Title: Protein levels in human skin explant dermis and epidermis after intradermal seasonal influenza vaccine or PBS (1 to 267 of 535)

Skin explants from healthy human donors were kept ex vivo and injected intradermally with either a seasonal trivalent inactivated influenza vaccine or PBS as a control. After 4 or 18 hours, the dermal and epidermal layers were separated, and their cells were lysed for label-free proteomics. The study looks for the earliest innate responses to the vaccine in each layer of the skin. The dermis contains fibroblasts, blood vessels, mast cells and other immune cells, while the epidermis consists mainly of keratinocytes.

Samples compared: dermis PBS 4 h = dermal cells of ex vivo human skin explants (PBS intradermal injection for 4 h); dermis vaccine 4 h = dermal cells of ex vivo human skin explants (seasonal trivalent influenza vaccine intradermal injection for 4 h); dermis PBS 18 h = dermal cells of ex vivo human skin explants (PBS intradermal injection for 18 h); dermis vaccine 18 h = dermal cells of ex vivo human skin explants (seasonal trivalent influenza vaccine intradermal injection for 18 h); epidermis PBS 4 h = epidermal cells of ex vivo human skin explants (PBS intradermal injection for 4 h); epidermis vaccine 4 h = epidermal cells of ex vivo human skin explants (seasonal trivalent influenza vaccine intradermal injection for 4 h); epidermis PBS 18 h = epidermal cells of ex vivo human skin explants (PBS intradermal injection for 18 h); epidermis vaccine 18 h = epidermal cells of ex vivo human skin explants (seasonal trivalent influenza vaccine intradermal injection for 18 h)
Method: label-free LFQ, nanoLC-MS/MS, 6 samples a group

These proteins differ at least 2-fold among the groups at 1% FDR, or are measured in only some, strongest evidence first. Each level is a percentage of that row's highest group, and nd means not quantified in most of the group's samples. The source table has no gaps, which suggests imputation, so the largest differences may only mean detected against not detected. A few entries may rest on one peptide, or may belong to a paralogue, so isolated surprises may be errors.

Symbol,Protein,dermis PBS 4 h,dermis vaccine 4 h,dermis PBS 18 h,dermis vaccine 18 h,epidermis PBS 4 h,epidermis vaccine 4 h,epidermis PBS 18 h,epidermis vaccine 18 h
CMA1,Chymase,100,80,36,44,<1,<1,<1,<1
TPSAB1/TPSB2/TPSD1,Tryptase alpha/beta-1,100,88,66,50,<1,<1,<1,<1
HBD,Hemoglobin subunit delta,100,59,48,66,<1,<1,<1,<1
ANXA6,Annexin A6,66,100,41,33,<1,<1,<1,<1
COL6A3,Collagen alpha-3(VI) chain,71,100,98,91,<1,<1,<1,<1
CTSG,Cathepsin G,100,97,61,52,<1,<1,<1,<1
FBN1/FBN2,Fibrillin-1,25,30,100,73,<1,<1,<1,<1
VWF,von Willebrand factor,38,49,100,82,<1,<1,<1,<1
COL6A2,Collagen alpha-2(VI) chain,54,100,95,71,<1,<1,<1,<1
FKBP10,Peptidyl-prolyl cis-trans isomerase FKBP10,75,100,70,39,<1,<1,<1,<1
EPPK1,Epiplakin,<1,<1,<1,1,70,100,52,96
AOC3/AOC2,Amine oxidase [copper-containing] 3,47,66,100,57,<1,<1,<1,<1
LRP1,Prolow-density lipoprotein receptor-related protein 1,64,100,60,27,1,<1,<1,<1
ANPEP,Aminopeptidase N,64,57,100,56,<1,1,1,1
STAB1,Stabilin-1,97,100,59,45,1,<1,1,<1
MYH11,Myosin-11,100,73,65,27,<1,<1,<1,<1
AHNAK2,Protein AHNAK2,<1,<1,<1,<1,58,29,45,100
SRSF5/SRSF4,Serine/arginine-rich splicing factor 5,1,<1,1,1,92,63,73,100
DES,Desmin,24,85,81,100,<1,<1,<1,<1
FTL,Ferritin light chain,67,80,100,51,<1,<1,<1,<1
CD276,CD276 antigen,80,67,100,66,<1,1,<1,<1
ITGAM/ITGAD,Integrin alpha-M,83,100,69,57,1,2,1,2
ITGA5,Integrin alpha-5,71,63,100,52,1,1,<1,<1
PTPRC,Receptor-type tyrosine-protein phosphatase C,100,99,79,31,2,1,2,1
SERPINB9,Serpin B9,100,90,84,75,2,2,3,2
ENTPD1,Ectonucleoside triphosphate diphosphohydrolase 1,100,90,88,61,2,2,2,1
COL6A1,Collagen alpha-1(VI) chain,83,96,82,100,<1,<1,<1,<1
HLA-DRA/HLA-DQA2,"HLA class II histocompatibility antigen, DR alpha chain",100,86,63,59,<1,1,<1,<1
LGALS1,Galectin-1,36,100,62,51,<1,<1,<1,<1
SAMHD1,Deoxynucleoside triphosphate triphosphohydrolase SAMHD1,92,100,55,43,3,3,2,2
ZNF185,Zinc finger protein 185,2,1,3,3,80,73,79,100
CPA3,Mast cell carboxypeptidase A,63,100,35,11,<1,<1,<1,<1
YBX1,Y-box-binding protein 1,1,1,2,1,53,51,100,98
TNKS1BP1,182 kDa tankyrase-1-binding protein,<1,1,1,<1,78,56,85,100
DMKN,Dermokine,<1,<1,4,3,100,79,63,87
PPP1R13L,RelA-associated inhibitor,4,3,5,4,80,100,74,99
CD163,Scavenger receptor cysteine-rich type 1 protein M130,100,99,76,60,2,3,2,2
FLNC,Filamin-C,76,87,100,57,1,2,4,3
SLC4A1,Band 3 anion transport protein,100,51,23,67,<1,<1,<1,<1
DPYSL2/CRMP1,Dihydropyrimidinase-related protein 2,95,100,54,48,1,<1,<1,<1
EZR,Ezrin,2,2,2,3,74,41,86,100
YBX3/YBX2,Y-box-binding protein 3,3,3,1,2,70,79,81,100
CAV2,Caveolin-2,46,33,96,100,3,2,2,1
SRSF2/SRSF8,Serine/arginine-rich splicing factor 2,4,1,<1,2,100,42,97,91
KCTD12/KCTD16,BTB/POZ domain-containing protein KCTD12,80,87,100,84,3,3,4,2
TACC2,Transforming acidic coiled-coil-containing protein 2,1,1,2,1,69,47,79,100
PKP3,Plakophilin-3,1,1,3,7,53,100,57,80
HBB,Hemoglobin subunit beta,63,100,67,80,2,2,2,1
ICAM1,Intercellular adhesion molecule 1,84,69,100,58,3,3,4,4
A2M,Alpha-2-macroglobulin,45,52,100,44,3,2,1,2
KLC3,Kinesin light chain 3,2,2,4,3,71,55,83,100
HLA-DRB1,"HLA class II histocompatibility antigen, DRB1 beta chain",61,100,63,44,3,2,2,2
CTTN,Src substrate cortactin,2,3,2,2,85,39,80,100
CES1/CES1P1,Liver carboxylesterase 1,82,100,71,43,2,3,3,3
ANXA5,Annexin A5,78,100,97,75,9,8,8,7
HP/HPR,Haptoglobin,63,100,65,35,2,1,2,1
FOLR2/FOLR3,Folate receptor beta,100,62,29,29,2,3,3,3
TAGLN,Transgelin,90,100,51,51,2,3,2,3
VIM/INA/NEFL/…,Vimentin,42,67,100,46,3,2,2,2
NECTIN4,Nectin-4,3,4,5,4,100,83,52,38
CTNND1,Catenin delta-1,3,3,5,6,100,88,76,75
S100A14,Protein S100-A14,2,2,27,29,72,39,91,100
LAMB2,Laminin subunit beta-2,100,96,81,67,5,7,6,7
SIGLEC1,Sialoadhesin,96,100,20,19,3,5,4,3
DPP4,Dipeptidyl peptidase 4,87,100,88,55,2,3,4,3
RPL13,Large ribosomal subunit protein eL13,6,4,3,4,77,63,63,100
CD59,CD59 glycoprotein,33,44,100,67,4,3,4,2
CAV1,Caveolin-1,43,40,100,64,3,2,1,2
UTRN,Utrophin,57,82,100,67,4,5,2,5
TRIM29,Tripartite motif-containing protein 29,<1,1,9,11,87,55,100,69
MYADM,Myeloid-associated differentiation marker,64,57,100,53,2,6,3,3
GAN,Gigaxonin,6,6,7,6,100,94,92,91
SPTBN2,"Spectrin beta chain, non-erythrocytic 2",2,1,16,36,95,94,100,95
BCAM,Basal cell adhesion molecule,100,80,37,31,2,2,3,2
PROCR,Endothelial protein C receptor,100,99,99,38,3,5,5,4
LCP1,Plastin-2,81,100,52,26,7,5,4,4
TLN2,Talin-2,100,89,80,56,4,4,4,4
MYH10,Myosin-10,95,73,100,91,2,2,2,2
SFN,14-3-3 protein sigma,3,5,6,11,93,71,89,100
EVPL/EVPLL,Envoplakin,2,1,6,8,69,85,100,55
SYNE3,Nesprin-3,71,100,48,36,3,3,3,3
PPP1R14B,Protein phosphatase 1 regulatory subunit 14B,5,3,2,5,60,45,91,100
ITGAV,Integrin alpha-V,68,63,74,100,7,6,6,4
SRRM2,Serine/arginine repetitive matrix protein 2,1,2,2,2,43,44,48,100
CAPN2,Calpain-2 catalytic subunit,88,100,52,37,3,5,3,5
ANXA8L1/ANXA8,Annexin A8-like protein 1,7,4,9,14,97,100,100,78
ALYREF,THO complex subunit 4,3,4,2,4,98,63,100,69
SERPINB5,Serpin B5,4,3,6,4,100,59,50,68
CRYBG1,Beta/gamma crystallin domain-containing protein 1,5,6,9,4,58,40,66,100
SULT2B1,Sulfotransferase 2B1,8,9,9,9,78,100,70,57
CD74,HLA class II histocompatibility antigen gamma chain,65,100,23,31,5,3,3,3
DPYSL3,Dihydropyrimidinase-related protein 3,95,100,87,45,5,11,6,4
HPX,Hemopexin,84,88,100,49,8,6,2,7
P3H1,Prolyl 3-hydroxylase 1,82,100,58,46,5,8,6,5
PABPN1,Polyadenylate-binding protein 2,4,4,4,6,65,49,77,100
VAMP5,Vesicle-associated membrane protein 5,84,75,93,100,6,11,7,5
EPS8L2,Epidermal growth factor receptor kinase substrate 8-like protein 2,5,7,5,18,100,100,100,92
SPTB,"Spectrin beta chain, erythrocytic",39,52,20,100,2,3,2,2
SIRPA/SIRPB1/SIRPG,Tyrosine-protein phosphatase non-receptor type substrate 1,92,100,86,64,6,9,4,11
EIF4H,Eukaryotic translation initiation factor 4H,4,6,5,4,79,92,97,100
KANK2,KN motif and ankyrin repeat domain-containing protein 2,84,78,83,100,6,8,5,6
PML,Protein PML,73,68,100,91,11,8,13,7
FLNA,Filamin-A,80,100,90,81,10,9,6,10
CAST,Calpastatin,3,4,6,5,82,61,69,100
ANK2,Ankyrin-2,84,100,94,40,5,5,6,7
VCL,Vinculin,64,63,100,56,9,9,9,7
SRSF7,Serine/arginine-rich splicing factor 7,9,6,5,5,90,53,65,100
ICAM3,Intercellular adhesion molecule 3,100,41,57,37,3,7,3,3
MAOB,Amine oxidase [flavin-containing] B,100,63,68,61,7,5,8,4
EIF2S2,Eukaryotic translation initiation factor 2 subunit 2,17,11,8,10,100,77,89,92
FAM83H,Protein FAM83H,5,4,5,10,75,96,72,100
TLN1,Talin-1,68,100,71,45,8,5,7,6
H4C1,Histone H4,100,54,36,29,4,3,3,4
THRAP3,Thyroid hormone receptor-associated protein 3,5,3,5,5,100,49,75,74
SERBP1,SERPINE1 mRNA-binding protein 1,7,6,3,9,59,47,71,100
TACSTD2,Tumor-associated calcium signal transducer 2,4,9,13,15,90,56,82,100
ATP2A3,Sarcoplasmic/endoplasmic reticulum calcium ATPase 3,100,78,61,66,5,7,9,7
PECAM1,Platelet endothelial cell adhesion molecule,100,96,58,40,5,5,4,4
PALMD,Palmdelphin,5,6,6,5,92,67,100,99
NES,Nestin,58,58,100,22,5,7,7,5
EWSR1,RNA-binding protein EWS,4,5,9,5,63,64,28,100
KRT7,"Keratin, type II cytoskeletal 7",51,100,92,42,5,3,4,5
SPINK5,Serine protease inhibitor Kazal-type 5,6,6,5,5,100,60,78,61
BICDL2,BICD family-like cargo adapter 2,11,4,10,8,94,87,90,100
CAPNS1,Calpain small subunit 1,62,100,88,98,7,6,9,4
NCCRP1,F-box only protein 50,9,22,6,6,82,65,100,81
RPS8,Small ribosomal subunit protein eS8,3,7,4,4,68,41,57,100
SART1,U4/U6.U5 tri-snRNP-associated protein 1,7,7,8,8,84,79,84,100
LY6G6C,Lymphocyte antigen 6 complex locus protein G6c,4,3,3,3,57,100,55,29
CTNNB1,Catenin beta-1,5,7,16,14,100,88,72,83
MYL9,Myosin regulatory light polypeptide 9,61,100,95,46,3,5,7,4
SRSF1,Serine/arginine-rich splicing factor 1,5,4,4,5,100,50,92,76
PTPRCAP,Protein tyrosine phosphatase receptor type C-associated protein,100,59,47,57,4,6,6,4
EMD,Emerin,14,3,4,17,87,59,51,100
RPS3,Small ribosomal subunit protein uS3,5,10,8,14,96,100,89,96
TYMP,Thymidine phosphorylase,64,100,80,38,5,5,3,5
EPHX1,Epoxide hydrolase 1,51,38,100,63,3,6,3,4
HNRNPA2B1,Heterogeneous nuclear ribonucleoproteins A2/B1,3,7,3,3,100,60,78,71
PLA2G4F,Cytosolic phospholipase A2 zeta,6,7,5,8,71,100,71,77
ACTN1/ACTN2,Alpha-actinin-1,86,100,75,55,6,6,7,10
PTGIS,Prostacyclin synthase,100,88,80,46,4,5,5,7
MRC2,C-type mannose receptor 2,100,96,69,69,10,11,11,8
NSFL1C,NSFL1 cofactor p47,6,10,19,6,100,71,99,96
TXNDC5,Thioredoxin domain-containing protein 5,71,87,85,100,14,7,10,11
GPC1,Glypican-1,8,9,9,10,78,51,69,100
PKP1,Plakophilin-1,4,4,26,41,81,92,100,97
SELENBP1,Methanethiol oxidase,97,100,58,34,8,4,6,6
DNAJB1,DnaJ homolog subfamily B member 1,7,11,11,7,81,35,65,100
RPS3A,Small ribosomal subunit protein eS1,7,8,6,8,79,56,74,100
MINK1/MAP4K4/TNIK,Misshapen-like kinase 1,10,11,9,8,100,65,88,97
BICD2/BICD1,Protein bicaudal D homolog 2,9,12,12,14,92,78,100,89
RPL12,Large ribosomal subunit protein uL11,5,7,12,8,71,44,65,100
GNS,N-acetylglucosamine-6-sulfatase,59,66,100,67,12,6,16,13
ITGA1,Integrin alpha-1,35,40,100,81,8,9,5,7
RPL3,Large ribosomal subunit protein uL3,4,5,9,6,61,21,66,100
NRM,Nurim,67,86,66,100,6,8,12,8
BAG3,BAG family molecular chaperone regulator 3,4,8,11,7,45,46,74,100
MYH14,Myosin-14,4,11,6,27,79,75,70,100
ITGA7,Integrin alpha-7,100,97,98,87,14,11,12,10
PROM2,Prominin-2,6,7,26,11,100,88,90,84
FAM83G,Protein FAM83G,20,10,12,11,100,82,55,76
SERPING1,Plasma protease C1 inhibitor,60,100,40,70,8,9,4,7
SPTBN1,"Spectrin beta chain, non-erythrocytic 1",74,92,100,73,11,10,9,8
SF3B2,Splicing factor 3B subunit 2,7,6,6,15,96,55,67,100
CKMT1A/CKMT2,"Creatine kinase U-type, mitochondrial",8,9,12,11,87,74,86,100
EIF4G1/EIF4G3,Eukaryotic translation initiation factor 4 gamma 1,15,34,6,5,91,76,91,100
POF1B,Protein POF1B,6,4,20,22,100,69,95,81
PA2G4,Proliferation-associated protein 2G4,6,24,21,12,100,89,75,79
MCAM,Cell surface glycoprotein MUC18,34,100,83,33,5,5,7,3
RPS14,Small ribosomal subunit protein uS11,9,6,10,13,85,84,47,100
RPL36,Large ribosomal subunit protein eL36,10,8,6,12,100,68,86,99
ADH5,Alcohol dehydrogenase class-3,71,90,100,51,17,13,15,7
CPQ,Carboxypeptidase Q,87,100,87,66,18,25,15,8
ALDH1A1,Aldehyde dehydrogenase 1A1,88,100,97,25,4,5,7,8
GIMAP4,GTPase IMAP family member 4,100,89,72,45,6,7,7,6
SERPINH1,Serpin H1,75,100,40,32,7,9,8,7
LMAN1,Protein ERGIC-53,57,76,98,100,13,12,7,11
MRC1,Macrophage mannose receptor 1,100,98,48,56,10,11,8,7
GRIPAP1,GRIP1-associated protein 1,8,7,16,12,84,79,81,100
TRIM28,Transcription intermediary factor 1-beta,11,15,16,26,94,81,100,90
HIP1,Huntingtin-interacting protein 1,29,75,100,49,7,8,8,6
NAP1L1,Nucleosome assembly protein 1-like 1,9,7,8,8,73,74,100,92
CHCHD2/CHCHD2P9,Coiled-coil-helix-coiled-coil-helix domain-containing protein 2,8,5,6,8,43,43,38,100
SFXN3,Sideroflexin-3,62,100,62,55,9,7,11,9
DSP,Desmoplakin,7,9,46,67,85,100,82,95
TMPO,"Lamina-associated polypeptide 2, isoforms beta/gamma",5,7,7,9,100,56,78,82
FASN,Fatty acid synthase,11,7,6,15,58,70,79,100
NUCB1,Nucleobindin-1,10,7,11,8,67,61,100,81
TUBA4A,Tubulin alpha-4A chain,6,5,4,10,69,100,82,91
RRBP1,Ribosome-binding protein 1,79,100,87,74,10,8,13,14
RPL4,Large ribosomal subunit protein uL4,11,7,8,19,63,74,100,91
ALDH3A2/ALDH3B2/ALDH3B1,Aldehyde dehydrogenase family 3 member A2,8,9,13,14,100,77,60,93
SLC27A3,Long-chain fatty acid transport protein 3,100,70,36,42,9,13,15,6
SERPINA1,Alpha-1-antitrypsin,100,84,78,75,12,7,9,13
MAN2B1,Lysosomal alpha-mannosidase,84,100,64,47,9,8,10,16
RPS9,Small ribosomal subunit protein uS4,13,10,5,15,64,76,74,100
PHGDH,D-3-phosphoglycerate dehydrogenase,13,6,24,25,59,100,64,78
SPARC,SPARC,100,100,35,18,3,10,5,7
DSG1,Desmoglein-1,6,9,9,12,81,67,72,100
IFITM3/IFITM2,Interferon-induced transmembrane protein 3,36,81,100,58,6,11,17,13
FERMT3,Fermitin family homolog 3,67,100,39,39,10,12,7,8
APOB,Apolipoprotein B-100,100,52,70,50,7,7,12,10
TCEA1,Transcription elongation factor A protein 1,14,8,12,15,100,18,80,100
BST1,ADP-ribosyl cyclase/cyclic ADP-ribose hydrolase 2,81,100,73,94,7,9,5,8
CAMSAP3,Calmodulin-regulated spectrin-associated protein 3,11,20,16,15,100,76,81,84
DDAH2,Putative hydrolase DDAH2,100,97,84,23,7,11,11,5
NACA,Nascent polypeptide-associated complex subunit alpha,6,7,5,12,100,18,44,62
ITGB2,Integrin beta-2,100,69,22,19,8,6,10,10
TUFT1,Tuftelin,9,9,16,10,100,96,95,94
TNFAIP2,Tumor necrosis factor alpha-induced protein 2,74,100,55,75,16,15,14,13
ITGB1,Integrin beta-1,44,87,100,43,6,6,13,7
PPL,Periplakin,8,14,21,19,90,67,100,89
ITGA6,Integrin alpha-6,47,70,100,80,23,9,15,16
PDLIM2,PDZ and LIM domain protein 2,7,6,11,11,100,44,78,58
GOLM2,Protein GOLM2,100,13,12,25,5,11,10,7
ARFIP1,Arfaptin-1,10,10,8,6,66,65,100,76
AHNAK,Neuroblast differentiation-associated protein AHNAK,9,13,10,11,100,51,60,86
FKBP4,Peptidyl-prolyl cis-trans isomerase FKBP4,17,14,19,15,100,35,94,86
DLGAP4,Disks large-associated protein 4,12,12,18,10,73,60,100,89
GNG2,Guanine nucleotide-binding protein G(I)/G(S)/G(O) subunit gamma-2,100,56,86,68,6,7,10,6
PGRMC1,Membrane-associated progesterone receptor component 1,79,78,100,92,17,15,23,19
TPBG,Trophoblast glycoprotein,90,79,91,100,12,10,11,12
EML4,Echinoderm microtubule-associated protein-like 4,15,24,9,11,99,66,82,100
FAM83B,Protein FAM83B,9,10,11,15,49,35,29,100
TRIM47,E3 ubiquitin-protein ligase TRIM47,89,100,79,77,9,14,13,9
SYNM,Synemin,58,74,100,84,14,16,25,15
CCDC6,Coiled-coil domain-containing protein 6,9,9,10,11,50,38,89,100
ADH1A/ADH1B/ADH1C,Alcohol dehydrogenase 1A,94,99,100,97,9,10,9,11
ANXA11,Annexin A11,63,100,86,99,18,13,13,12
HBG1,Hemoglobin subunit gamma-1,100,28,65,60,7,7,10,5
ZC3HAV1,Zinc finger CCCH-type antiviral protein 1,14,8,14,11,100,66,21,42
HEXB,Beta-hexosaminidase subunit beta,74,100,62,31,15,12,12,11
SOD2,"Superoxide dismutase [Mn], mitochondrial",40,62,94,100,12,11,13,10
ADAR,Double-stranded RNA-specific adenosine deaminase,18,23,14,36,72,77,100,87
CD44,CD44 antigen,88,100,85,94,11,11,23,19
HNRNPM,Heterogeneous nuclear ribonucleoprotein M,16,17,20,12,98,100,63,100
CTSZ,Cathepsin Z,100,68,64,50,12,12,18,10
PDGFRB,Platelet-derived growth factor receptor beta,100,95,74,65,20,28,37,18
SRSF10/SRSF12,Serine/arginine-rich splicing factor 10,7,8,15,12,63,42,59,100
MYO1C,Unconventional myosin-Ic,65,96,100,94,8,8,8,12
CACNA2D1/CACNA2D2,Voltage-dependent calcium channel subunit alpha-2/delta-1,100,97,64,56,24,15,15,12
PITHD1,PITH domain-containing protein 1,13,15,13,18,100,47,75,89
HSD17B8,(3R)-3-hydroxyacyl-CoA dehydrogenase,21,12,22,12,57,97,100,74
ALDH3A1,"Aldehyde dehydrogenase, dimeric NADP-preferring",11,8,14,17,97,97,67,100
RAB5C,Ras-related protein Rab-5C,100,60,64,37,16,15,12,14
LAMC1,Laminin subunit gamma-1,78,97,100,44,11,12,14,10
SAFB,Scaffold attachment factor B1,11,10,9,8,100,11,63,96
SNTB2,Beta-2-syntrophin,72,100,65,60,18,16,15,13
HSPA4L,Heat shock 70 kDa protein 4L,21,15,27,21,100,81,83,95
ADGRE5/ADGRE2,Adhesion G protein-coupled receptor E5,100,71,45,48,11,5,10,8
CD81,CD81 antigen,34,100,14,27,8,10,8,5
ALOX15,Polyunsaturated fatty acid lipoxygenase ALOX15,43,100,20,31,9,15,12,19
EIF2S3/EIF2S3B,Eukaryotic translation initiation factor 2 subunit 3,17,12,22,13,100,57,91,79
HNRNPH1,Heterogeneous nuclear ribonucleoprotein H,19,15,19,12,81,100,75,78
ALB,Albumin,70,100,58,67,21,11,22,10
GATM,"Glycine amidinotransferase, mitochondrial",18,16,15,12,98,100,71,62
HSD17B4,Peroxisomal multifunctional enzyme type 2,18,21,28,16,100,92,91,98
PPP1R12A,Protein phosphatase 1 regulatory subunit 12A,4,7,15,11,100,48,86,55
OPTN,Optineurin,8,13,11,16,74,39,45,100
STING1,Stimulator of interferon genes protein,89,81,100,53,13,20,10,19
EPS8L1,Epidermal growth factor receptor kinase substrate 8-like protein 1,10,14,9,12,78,94,100,89
SERPINB6,Serpin B6,65,81,100,94,13,13,17,13
SRI,Sorcin,68,90,100,74,21,20,34,28
TGM3,Protein-glutamine gamma-glutamyltransferase E,12,15,15,10,100,77,74,72
MACF1,"Microtubule-actin cross-linking factor 1, isoforms 1/2/3/4/5",11,22,24,32,63,73,72,100
HSPB1,Heat shock protein beta-1,12,14,17,25,78,46,100,84
JUP,Junction plakoglobin,13,14,19,26,100,69,96,97

The proteins peaking in dermis reflect its cell types and matrix: the mast-cell proteases chymase, tryptase and cathepsin G, collagen VI chains and fibrillin, von Willebrand factor from blood vessels, desmin and smooth-muscle myosin MYH11, and leukocyte markers such as PTPRC, HLA-DRA and integrin alpha-M. The epidermal side is marked by epiplakin, AHNAK2, ZNF185 and the phospholipase PLA2G4F. Differences between the two layers dominate these rows, and hemoglobin in the dermis comes from blood retained in its vessels.